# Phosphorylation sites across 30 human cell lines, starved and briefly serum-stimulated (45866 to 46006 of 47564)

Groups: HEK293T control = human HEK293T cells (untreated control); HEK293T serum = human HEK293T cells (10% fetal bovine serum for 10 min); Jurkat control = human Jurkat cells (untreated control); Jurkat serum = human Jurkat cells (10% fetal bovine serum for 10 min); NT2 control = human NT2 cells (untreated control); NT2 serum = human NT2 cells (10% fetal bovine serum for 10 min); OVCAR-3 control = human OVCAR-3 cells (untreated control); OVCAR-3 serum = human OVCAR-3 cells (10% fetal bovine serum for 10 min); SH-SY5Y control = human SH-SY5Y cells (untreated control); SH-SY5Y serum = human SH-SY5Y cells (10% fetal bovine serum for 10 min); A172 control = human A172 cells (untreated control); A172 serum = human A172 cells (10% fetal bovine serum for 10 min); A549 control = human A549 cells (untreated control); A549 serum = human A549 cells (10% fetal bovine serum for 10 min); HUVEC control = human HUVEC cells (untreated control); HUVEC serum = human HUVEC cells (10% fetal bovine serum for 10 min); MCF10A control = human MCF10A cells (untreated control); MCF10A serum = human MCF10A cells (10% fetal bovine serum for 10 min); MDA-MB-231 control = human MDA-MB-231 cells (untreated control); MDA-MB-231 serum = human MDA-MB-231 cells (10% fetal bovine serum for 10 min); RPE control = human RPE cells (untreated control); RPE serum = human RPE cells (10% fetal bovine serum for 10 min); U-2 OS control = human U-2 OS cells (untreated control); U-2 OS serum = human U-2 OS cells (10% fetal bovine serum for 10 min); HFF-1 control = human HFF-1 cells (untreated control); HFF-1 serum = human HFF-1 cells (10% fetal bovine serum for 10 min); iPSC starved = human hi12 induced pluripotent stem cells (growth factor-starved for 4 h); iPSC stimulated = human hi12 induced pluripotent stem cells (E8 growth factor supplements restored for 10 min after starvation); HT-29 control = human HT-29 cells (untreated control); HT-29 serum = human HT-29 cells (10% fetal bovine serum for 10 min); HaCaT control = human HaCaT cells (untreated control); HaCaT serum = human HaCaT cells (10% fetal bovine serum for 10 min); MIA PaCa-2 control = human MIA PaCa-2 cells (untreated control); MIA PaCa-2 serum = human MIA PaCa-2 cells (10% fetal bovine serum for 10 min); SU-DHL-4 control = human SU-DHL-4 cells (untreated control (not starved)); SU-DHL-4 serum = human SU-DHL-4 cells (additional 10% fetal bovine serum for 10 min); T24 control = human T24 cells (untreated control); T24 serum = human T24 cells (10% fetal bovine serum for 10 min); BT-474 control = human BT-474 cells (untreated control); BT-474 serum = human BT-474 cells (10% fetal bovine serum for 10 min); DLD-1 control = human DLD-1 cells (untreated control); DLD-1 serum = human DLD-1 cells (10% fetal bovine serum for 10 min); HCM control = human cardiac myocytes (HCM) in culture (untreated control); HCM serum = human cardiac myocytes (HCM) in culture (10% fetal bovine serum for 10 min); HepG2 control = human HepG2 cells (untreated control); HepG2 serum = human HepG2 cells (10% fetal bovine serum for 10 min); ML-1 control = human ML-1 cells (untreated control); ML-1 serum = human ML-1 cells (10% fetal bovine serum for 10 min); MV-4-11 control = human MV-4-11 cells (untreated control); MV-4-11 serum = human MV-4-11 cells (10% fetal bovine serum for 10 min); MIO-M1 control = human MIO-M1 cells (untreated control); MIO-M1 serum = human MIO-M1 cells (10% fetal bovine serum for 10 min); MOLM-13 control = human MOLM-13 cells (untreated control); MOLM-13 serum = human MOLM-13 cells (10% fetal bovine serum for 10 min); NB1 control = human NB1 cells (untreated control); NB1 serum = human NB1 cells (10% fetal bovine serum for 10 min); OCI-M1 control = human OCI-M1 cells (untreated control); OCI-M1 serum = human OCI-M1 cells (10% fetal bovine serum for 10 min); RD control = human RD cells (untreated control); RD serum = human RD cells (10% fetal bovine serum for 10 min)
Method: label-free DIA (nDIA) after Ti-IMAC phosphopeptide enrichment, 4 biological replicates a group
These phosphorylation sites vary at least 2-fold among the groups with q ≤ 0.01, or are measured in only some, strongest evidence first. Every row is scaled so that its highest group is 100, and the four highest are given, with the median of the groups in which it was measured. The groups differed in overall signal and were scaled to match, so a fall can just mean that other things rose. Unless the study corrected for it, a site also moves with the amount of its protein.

GRB7 S357 Growth factor receptor-bound protein 7 [Q14451]	A549 serum (100), A549 control (21)
ABCB8 S509 Mitochondrial potassium channel ATP-binding subunit [Q9NUT2]	BT-474 control (100), BT-474 serum (46), HepG2 serum (30), HepG2 control (18)
VPS13C S1894 Intermembrane lipid transfer protein VPS13C [Q709C8]	NB1 control (100), HCM control (94), MOLM-13 serum (92), NB1 serum (74), median of 10 (62)
MKI67 S2002 Proliferation marker protein Ki-67 [P46013]	T24 control (100), T24 serum (86), OVCAR-3 serum (26), OVCAR-3 control (19)
MX1 T247 Interferon-induced GTP-binding protein Mx1 [P20591]	ML-1 control (100), ML-1 serum (92), OCI-M1 serum (36), OCI-M1 control (23)
FOXP4 S52 Forkhead box protein P4 [Q8IVH2]	MV-4-11 control (100), MV-4-11 serum (12)
DNM1 S807 Dynamin-1 [Q05193]	A549 serum (100), A549 control (64), ML-1 control (20), ML-1 serum (18)
EEF2 T687 Elongation factor 2 [P13639]	Jurkat control (100), Jurkat serum (86), MV-4-11 control (30), MV-4-11 serum (26), median of 6 (26)
TAGLN T191 Transgelin [Q01995]	HCM serum (100), HCM control (95), HFF-1 control (34), HUVEC serum (20), median of 6 (20)
PROSER1 T526 Proline and serine-rich protein 1 [Q86XN7]	OCI-M1 serum (100), NB1 serum (88), OCI-M1 control (55), NB1 control (19)
AKAP13 S690 A-kinase anchor protein 13 [Q12802]	SU-DHL-4 serum (100), SU-DHL-4 control (14)
DOCK6 S176 Dedicator of cytokinesis protein 6 [Q96HP0]	SU-DHL-4 control (100), MIA PaCa-2 serum (82), SU-DHL-4 serum (76), HaCaT serum (59), median of 6 (59)
POLQ S1363 DNA polymerase theta [O75417]	HEK293T control (100), HEK293T serum (30), DLD-1 serum (19), DLD-1 control (13)
CHAMP1 S369 Chromosome alignment-maintaining phosphoprotein 1 [Q96JM3]	SH-SY5Y control (100), SU-DHL-4 serum (78), SU-DHL-4 control (40), SH-SY5Y serum (12)
CDC42EP1 S73 Cdc42 effector protein 1 [Q00587]	MIO-M1 serum (100), RPE serum (50), MIO-M1 control (43), HCM serum (40), median of 8 (35)
AHNAK T99 Neuroblast differentiation-associated protein AHNAK [Q09666]	HaCaT serum (100), T24 control (51), T24 serum (28), HaCaT control (19)
DNAJC3 Y170 DnaJ homolog subfamily C member 3 [Q13217]	OCI-M1 control (100), OCI-M1 serum (14)
ESRP1 Y557 Epithelial splicing regulatory protein 1 [Q6NXG1]	HT-29 control (100), HT-29 serum (85), iPSC starved (75), BT-474 serum (59), median of 6 (59)
BEGAIN T252 Brain-enriched guanylate kinase-associated protein [Q9BUH8]	HFF-1 serum (100), HFF-1 control (15)
TJP1 T709 Tight junction protein 1 [Q07157]	DLD-1 control (100), DLD-1 serum (84), A549 control (64), T24 serum (53), median of 6 (53)
KIF1B S1162 Kinesin-like protein KIF1B [O60333]	OVCAR-3 serum (100), MIA PaCa-2 serum (88), MIA PaCa-2 control (84), OVCAR-3 control (80), median of 12 (46)
CNGB1 S529 Cyclic nucleotide-gated channel beta-1 [Q14028]	NB1 control (100), NB1 serum (19)
THRA S12 Thyroid hormone receptor alpha [P10827]	T24 serum (100), HT-29 serum (65), HT-29 control (53), MIA PaCa-2 control (48), median of 10 (34)
CNOT4 S307 CCR4-NOT transcription complex subunit 4 [O95628]	NB1 control (100), OCI-M1 control (90), NB1 serum (77), OCI-M1 serum (68), median of 6 (68)
MCM6 S425 DNA replication licensing factor MCM6 [Q14566]	MOLM-13 serum (100), MOLM-13 control (15)
UBASH3A Y9 Ubiquitin-associated and SH3 domain-containing protein A [P57075]	Jurkat control (100), Jurkat serum (23)
ANK2 S3947 Ankyrin-2 [Q01484]	OVCAR-3 serum (100), OVCAR-3 control (14)
BRD2 Y408 Bromodomain-containing protein 2 [P25440]	OVCAR-3 control (100), OVCAR-3 serum (70), HEK293T control (56), HEK293T serum (17)
PCDHGA11 S798 Protocadherin gamma-A11 [Q9Y5H2]	HCM control (100), HCM serum (77), RPE control (46), RPE serum (23)
CIT T307 Citron Rho-interacting kinase [O14578]	T24 control (100), T24 serum (70), HaCaT serum (51), HaCaT control (12)
HCN4 S55 Potassium/sodium hyperpolarization-activated cyclic nucleotide-gated channel 4 [Q9Y3Q4]	NT2 control (100), NT2 serum (79), NB1 serum (24), NB1 control (20)
ANKRD26 S587 Ankyrin repeat domain-containing protein 26 [Q9UPS8]	A172 control (100), OVCAR-3 control (53), A172 serum (42), MDA-MB-231 control (37), median of 6 (37)
BAIAP2L2 S473 BAR/IMD domain-containing adapter protein 2-like 2 [Q6UXY1]	MCF10A control (100), MCF10A serum (22)
PCLO S3628 Protein piccolo [Q9Y6V0]	ML-1 control (100), NB1 control (79), HEK293T control (67), NB1 serum (56), median of 6 (56)
ECE1 T729 Endothelin-converting enzyme 1 [P42892]	HFF-1 control (100), HFF-1 serum (17)
HCK Y226 Tyrosine-protein kinase HCK [P08631]	MV-4-11 serum (100), MV-4-11 control (77), MOLM-13 serum (43), MOLM-13 control (34)
NCOR1 S106 Nuclear receptor corepressor 1 [O75376]	SH-SY5Y serum (100), SH-SY5Y control (13)
DOCK7 S194 Dedicator of cytokinesis protein 7 [Q96N67]	OVCAR-3 serum (100), OVCAR-3 control (43), NT2 control (25), NT2 serum (18)
EPN1 Y548 Epsin-1 [Q9Y6I3]	OCI-M1 serum (100), OCI-M1 control (95), T24 control (47), T24 serum (17)
NCOA1 S620 Nuclear receptor coactivator 1 [Q15788]	RD serum (100), RD control (77), Jurkat serum (46), Jurkat control (18)
MLC1 S181 Membrane protein MLC1 [Q15049]	MOLM-13 serum (100), MOLM-13 control (83), MV-4-11 control (50), MV-4-11 serum (23)
RPS14 T133 Small ribosomal subunit protein uS11 [P62263]	MV-4-11 serum (100), MOLM-13 serum (89), MV-4-11 control (80), MOLM-13 control (70), median of 8 (48)
HERC5 S802 E3 ISG15--protein ligase HERC5 [Q9UII4]	DLD-1 control (100), DLD-1 serum (13)
TBL3 Y25 Transducin beta-like protein 3 [Q12788]	SH-SY5Y serum (100), SH-SY5Y control (20)
SALL3 S98 Sal-like protein 3 [Q9BXA9]	NT2 serum (100), NT2 control (19)
GIT2 T636 ARF GTPase-activating protein GIT2 [Q14161]	MOLM-13 serum (100), MOLM-13 control (76), U-2 OS serum (14), U-2 OS control (13)
PSMC5 T272 26S proteasome regulatory subunit 8 [P62195]	HT-29 serum (100), HT-29 control (14)
NAV1 T1261 Neuron navigator 1 [Q8NEY1]	HaCaT serum (100), HaCaT control (39), NT2 control (30), NT2 serum (13)
FXR2 S414 RNA-binding protein FXR2 [P51116]	U-2 OS serum (100), U-2 OS control (13)
SRRM1 S242 Serine/arginine repetitive matrix protein 1 [Q8IYB3]	HUVEC control (100), SU-DHL-4 control (89), SU-DHL-4 serum (78), HUVEC serum (73), median of 10 (58)
TC2N S327 Tandem C2 domains nuclear protein [Q8N9U0]	BT-474 control (100), BT-474 serum (86), HT-29 control (19), HT-29 serum (12)
XIRP1 S1582 Xin actin-binding repeat-containing protein 1 [Q702N8]	HFF-1 control (100), HFF-1 serum (75), RPE serum (37), RPE control (33)
ARHGAP19 S470 Rho GTPase-activating protein 19 [Q14CB8]	Jurkat serum (100), Jurkat control (77), MV-4-11 control (55), OCI-M1 control (49), median of 18 (39)
WNK2 S1276 Serine/threonine-protein kinase WNK2 [Q9Y3S1]	iPSC stimulated (100), HT-29 control (96), iPSC starved (66), HT-29 serum (29), median of 6 (29)
PRRT3 S874 Proline-rich transmembrane protein 3 [Q5FWE3]	RD control (100), HCM control (80), RD serum (77), U-2 OS control (49), median of 10 (19)
DEPTOR S260 DEP domain-containing mTOR-interacting protein [Q8TB45]	ML-1 serum (100), ML-1 control (28)
FAM171A1 T380 Protein FAM171A1 [Q5VUB5]	SH-SY5Y control (100), SH-SY5Y serum (75), HUVEC control (54), HUVEC serum (15)
CXCR5 S359 C-X-C chemokine receptor type 5 [P32302]	SU-DHL-4 serum (100), SU-DHL-4 control (19)
TSEN15 S7 tRNA-splicing endonuclease subunit Sen15 [Q8WW01]	HT-29 serum (100), NT2 control (99), A549 control (84), NT2 serum (64), median of 14 (47)
ESYT1 T366 Extended synaptotagmin-1 [Q9BSJ8]	Jurkat serum (100), Jurkat control (80), HCM control (45), HCM serum (16)
WASHC2A S1119 WASH complex subunit 2A [Q641Q2]	MDA-MB-231 serum (100), MDA-MB-231 control (13)
CYRIB Y36 CYFIP-related Rac1 interactor B [Q9NUQ9]	MV-4-11 serum (100), MV-4-11 control (85), HT-29 serum (33), HT-29 control (24)
PLEKHO2 T442 Pleckstrin homology domain-containing family O member 2 [Q8TD55]	HEK293T serum (100), A549 serum (30), A549 control (28), HEK293T control (14)
SPEG T1501 Striated muscle preferentially expressed protein kinase [Q15772]	BT-474 control (100), BT-474 serum (63), RD serum (27), RD control (13)
STIM1 S401 Stromal interaction molecule 1 [Q13586]	MIO-M1 serum (100), MIO-M1 control (16)
VAV1 S215 Proto-oncogene vav [P15498]	MOLM-13 serum (100), MOLM-13 control (88), SU-DHL-4 control (36), SU-DHL-4 serum (25)
TMA16 S138 Translation machinery-associated protein 16 [Q96EY4]	OCI-M1 control (100), iPSC stimulated (97), iPSC starved (84), MOLM-13 serum (65), median of 14 (35)
TRIM36 S279 E3 ubiquitin-protein ligase TRIM36 [Q9NQ86]	BT-474 control (100), BT-474 serum (89), SH-SY5Y control (25), SH-SY5Y serum (18)
PAX8 T283 Paired box protein Pax-8 [Q06710]	OVCAR-3 control (100), OVCAR-3 serum (79), T24 control (35), T24 serum (35)
FMNL1 S675 Formin-like protein 1 [O95466]	Jurkat serum (100), MDA-MB-231 serum (56), Jurkat control (45), MOLM-13 serum (31), median of 10 (21)
EIF4G1 S988 Eukaryotic translation initiation factor 4 gamma 1 [Q04637]	Jurkat serum (100), Jurkat control (67), MOLM-13 serum (47), MV-4-11 serum (33), median of 8 (27)
MPRIP S192 Myosin phosphatase Rho-interacting protein [Q6WCQ1]	OVCAR-3 control (100), OVCAR-3 serum (81), U-2 OS serum (79), A172 control (71), median of 14 (52)
EIF2AK3 S719 Eukaryotic translation initiation factor 2-alpha kinase 3 [Q9NZJ5]	OVCAR-3 serum (100), OVCAR-3 control (54), U-2 OS serum (26), U-2 OS control (25)
TBC1D9B S547 TBC1 domain family member 9B [Q66K14]	MCF10A serum (100), MCF10A control (14)
RADIL S540 Ras-associating and dilute domain-containing protein [Q96JH8]	NB1 control (100), SH-SY5Y control (37), SH-SY5Y serum (25), NB1 serum (18)
DCXR S46 L-xylulose reductase [Q7Z4W1]	BT-474 control (100), BT-474 serum (68), HepG2 serum (23), HepG2 control (14)
CAMSAP2 T13 Calmodulin-regulated spectrin-associated protein 2 [Q08AD1]	MIO-M1 serum (100), A172 serum (57), MIO-M1 control (32), A172 control (19)
MARF1 S282 Meiosis regulator and mRNA stability factor 1 [Q9Y4F3]	SU-DHL-4 control (100), SU-DHL-4 serum (15)
SNX17 S100 Sorting nexin-17 [Q15036]	MOLM-13 control (100), SU-DHL-4 serum (97), MOLM-13 serum (87), OCI-M1 serum (53), median of 6 (53)
SORBS2 S211 Sorbin and SH3 domain-containing protein 2 [O94875]	ML-1 control (100), ML-1 serum (73), HUVEC control (42), HUVEC serum (19)
LGALS1 Y105 Galectin-1 [P09382]	MCF10A control (100), MCF10A serum (95), U-2 OS control (37), U-2 OS serum (25)
TLN1 S990 Talin-1 [Q9Y490]	MIA PaCa-2 control (100), MIA PaCa-2 serum (69), A549 control (39), ML-1 serum (37), median of 6 (37)
MPG Y75 DNA-3-methyladenine glycosylase [P29372]	MV-4-11 control (100), MOLM-13 control (95), MV-4-11 serum (87), MOLM-13 serum (18)
PRKDC S3891 DNA-dependent protein kinase catalytic subunit [P78527]	OCI-M1 serum (100), MOLM-13 serum (94), OCI-M1 control (91), MOLM-13 control (89), median of 6 (89)
YTHDC2 S1201 3'-5' RNA helicase YTHDC2 [Q9H6S0]	OVCAR-3 serum (100), OVCAR-3 control (18)
DPH2 S188 2-(3-amino-3-carboxypropyl)histidine synthase subunit 2 [Q9BQC3]	U-2 OS serum (100), MV-4-11 control (62), MCF10A control (56), MCF10A serum (51), median of 14 (49)
SHROOM2 S195 Protein Shroom2 [Q13796]	ML-1 serum (100), ML-1 control (13)
TJP1 S340 Tight junction protein 1 [Q07157]	DLD-1 control (100), iPSC starved (87), DLD-1 serum (48), iPSC stimulated (14)
TPP2 Y1056 Tripeptidyl-peptidase 2 [P29144]	SU-DHL-4 control (100), SU-DHL-4 serum (92), MV-4-11 serum (38), MOLM-13 serum (32), median of 6 (32)
HEMGN S25 Hemogen [Q9BXL5]	SU-DHL-4 serum (100), OCI-M1 serum (87), OCI-M1 control (85), Jurkat serum (31), median of 6 (31)
BMP2K S622 BMP-2-inducible protein kinase [Q9NSY1]	OVCAR-3 control (100), OVCAR-3 serum (13)
EIF3I S177 Eukaryotic translation initiation factor 3 subunit I [Q13347]	MOLM-13 serum (100), OCI-M1 serum (68), MOLM-13 control (59), OCI-M1 control (51), median of 8 (21)
RAP1GAP S460 Rap1 GTPase-activating protein 1 [P47736]	NT2 control (100), NT2 serum (71), iPSC stimulated (25), iPSC starved (18)
SPTBN4 S1454 Spectrin beta chain, non-erythrocytic 4 [Q9H254]	NB1 serum (100), NB1 control (20)
C1orf52 T155 UPF0690 protein C1orf52 [Q8N6N3]	OVCAR-3 control (100), OVCAR-3 serum (15)
ANK2 S2201 Ankyrin-2 [Q01484]	NB1 control (100), NB1 serum (28)
YES1 S111 Tyrosine-protein kinase Yes [P07947]	OVCAR-3 control (100), HepG2 control (72), OVCAR-3 serum (71), HepG2 serum (13)
SMTN T528 Smoothelin [P53814]	U-2 OS serum (100), U-2 OS control (17)
CA12 T346 Carbonic anhydrase 12 [O43570]	HCM control (100), HCM serum (20)
TRIOBP S42 TRIO and F-actin-binding protein [Q9H2D6]	SH-SY5Y serum (100), SH-SY5Y control (18)
ASTN1 T319 Astrotactin-1 [O14525]	iPSC stimulated (100), iPSC starved (18)
NUP153 S655 Nuclear pore complex protein Nup153 [P49790]	HaCaT serum (100), HaCaT control (14)
PAIP2B S12 Polyadenylate-binding protein-interacting protein 2B [Q9ULR5]	U-2 OS control (100), U-2 OS serum (69), NT2 control (47), NT2 serum (26)
LARP4B S731 La-related protein 4B [Q92615]	A549 serum (100), A549 control (76), HEK293T serum (64), HEK293T control (15)
PABPN1 S282 Polyadenylate-binding protein 2 [Q86U42]	NT2 serum (100), NT2 control (93), OCI-M1 control (48), iPSC starved (41), median of 8 (39)
IFNGR1 S387 Interferon gamma receptor 1 [P15260]	DLD-1 control (100), iPSC stimulated (33), HT-29 control (32), DLD-1 serum (31), median of 8 (26)
RPRD1A S109 Regulation of nuclear pre-mRNA domain-containing protein 1A [Q96P16]	MV-4-11 control (100), MV-4-11 serum (90), OCI-M1 control (47), OCI-M1 serum (27), median of 6 (27)
FAM161A S462 Protein FAM161A [Q3B820]	SH-SY5Y control (100), SH-SY5Y serum (61), RD serum (56), A549 control (25), median of 6 (25)
ODF2 S129 Outer dense fiber protein 2 [Q5BJF6]	MV-4-11 control (100), MV-4-11 serum (60), RD control (28), RD serum (14)
NDST4 T67 Bifunctional heparan sulfate N-deacetylase/N-sulfotransferase 4 [Q9H3R1]	A549 control (100), A549 serum (17)
TASOR T1049 Protein TASOR [Q9UK61]	MV-4-11 serum (100), MV-4-11 control (78), MCF10A serum (16), MCF10A control (15)
EEIG1 S217 Early estrogen-induced gene 1 protein [Q5T9C2]	A172 control (100), Jurkat serum (69), A172 serum (67), Jurkat control (19)
AKAP12 S472 A-kinase anchor protein 12 [Q02952]	HCM serum (100), HCM control (18)
NAV2 S1610 Neuron navigator 2 [Q8IVL1]	RD control (100), RD serum (87), NT2 control (58), NT2 serum (19)
PLIN3 S225 Perilipin-3 [O60664]	RD serum (100), HFF-1 control (97), RD control (87), HFF-1 serum (83), median of 6 (83)
CCDC86 S24 Coiled-coil domain-containing protein 86 [Q9H6F5]	RD control (100), RD serum (14)
TET1 S239 Methylcytosine dioxygenase TET1 [Q8NFU7]	iPSC starved (100), NT2 serum (100), NT2 control (43), SH-SY5Y control (32), median of 6 (32)
SETD2 T2051 Histone-lysine N-methyltransferase SETD2 [Q9BYW2]	SH-SY5Y control (100), OVCAR-3 control (99), HEK293T control (93), HEK293T serum (53), median of 10 (42)
AKAP9 Y3814 A-kinase anchor protein 9 [Q99996]	OCI-M1 control (100), OCI-M1 serum (97), A172 control (28), A172 serum (15)
TOMM70 T28 Mitochondrial import receptor subunit TOM70 [O94826]	NB1 control (100), NB1 serum (19), MIO-M1 control (16), MIO-M1 serum (14)
ABRAXAS1 S208 BRCA1-A complex subunit Abraxas 1 [Q6UWZ7]	A549 serum (100), A549 control (15)
SIPA1 T1038 Signal-induced proliferation-associated protein 1 [Q96FS4]	MCF10A serum (100), MCF10A control (19)
DNAJB2 S143 DnaJ homolog subfamily B member 2 [P25686]	HCM serum (100), HCM control (26)
PHF3 S1250 PHD finger protein 3 [Q92576]	MOLM-13 control (100), MOLM-13 serum (69), OCI-M1 serum (41), OCI-M1 control (33), median of 6 (33)
ZNF318 S569 Zinc finger protein 318 [Q5VUA4]	MOLM-13 serum (100), MV-4-11 serum (82), MV-4-11 control (66), MOLM-13 control (16)
MTUS2 S1302 Microtubule-associated tumor suppressor candidate 2 [Q5JR59]	HaCaT serum (100), HaCaT control (26)
TMEM74B S84 Transmembrane protein 74B [Q9NUR3]	HEK293T serum (100), HEK293T control (16)
UTP18 S530 U3 small nucleolar RNA-associated protein 18 homolog [Q9Y5J1]	MOLM-13 control (100), OCI-M1 control (74), OCI-M1 serum (63), SU-DHL-4 control (55), median of 8 (46)
SHROOM3 S1275 Protein Shroom3 [Q8TF72]	BT-474 serum (100), DLD-1 serum (95), BT-474 control (21), DLD-1 control (20)
SMURF1 S220 E3 ubiquitin-protein ligase SMURF1 [Q9HCE7]	HFF-1 control (100), HFF-1 serum (13)
BLTP1 S1301 Bridge-like lipid transfer protein family member 1 [Q2LD37]	SH-SY5Y serum (100), SH-SY5Y control (92), iPSC starved (76), iPSC stimulated (71), median of 12 (61)
DNAH7 S25 Dynein axonemal heavy chain 7 [Q8WXX0]	HT-29 control (100), HEK293T control (89), MIA PaCa-2 serum (71), HEK293T serum (64), median of 10 (61)
ZCCHC24 Y89 Zinc finger CCHC domain-containing protein 24 [Q8N2G6]	RPE control (100), MIO-M1 control (72), MIO-M1 serum (34), U-2 OS serum (22), median of 6 (22)
ARHGEF5 T742 Rho guanine nucleotide exchange factor 5 [Q12774]	SH-SY5Y control (100), SH-SY5Y serum (26)
ZNF750 Y644 Zinc finger protein 750 [Q32MQ0]	OVCAR-3 control (100), OVCAR-3 serum (21)
CAMK1D Y187 Calcium/calmodulin-dependent protein kinase type 1D [Q8IU85]	NB1 serum (100), NB1 control (56), OVCAR-3 control (24), OVCAR-3 serum (24)
AFDN S542 Afadin [P55196]	MCF10A control (100), MCF10A serum (13)
TRIO S523 Triple functional domain protein [O75962]	HCM serum (100), HCM control (59), HUVEC control (31), HUVEC serum (18)
RIMS2 S403 Regulating synaptic membrane exocytosis protein 2 [Q9UQ26]	NB1 serum (100), NB1 control (68), iPSC starved (24), iPSC stimulated (15)
NMT1 T71 Glycylpeptide N-tetradecanoyltransferase 1 [P30419]	T24 serum (100), SU-DHL-4 serum (93), SU-DHL-4 control (64), T24 control (18)
RAD54B Y559 DNA repair and recombination protein RAD54B [Q9Y620]	ML-1 serum (100), ML-1 control (74), BT-474 control (32), BT-474 serum (21)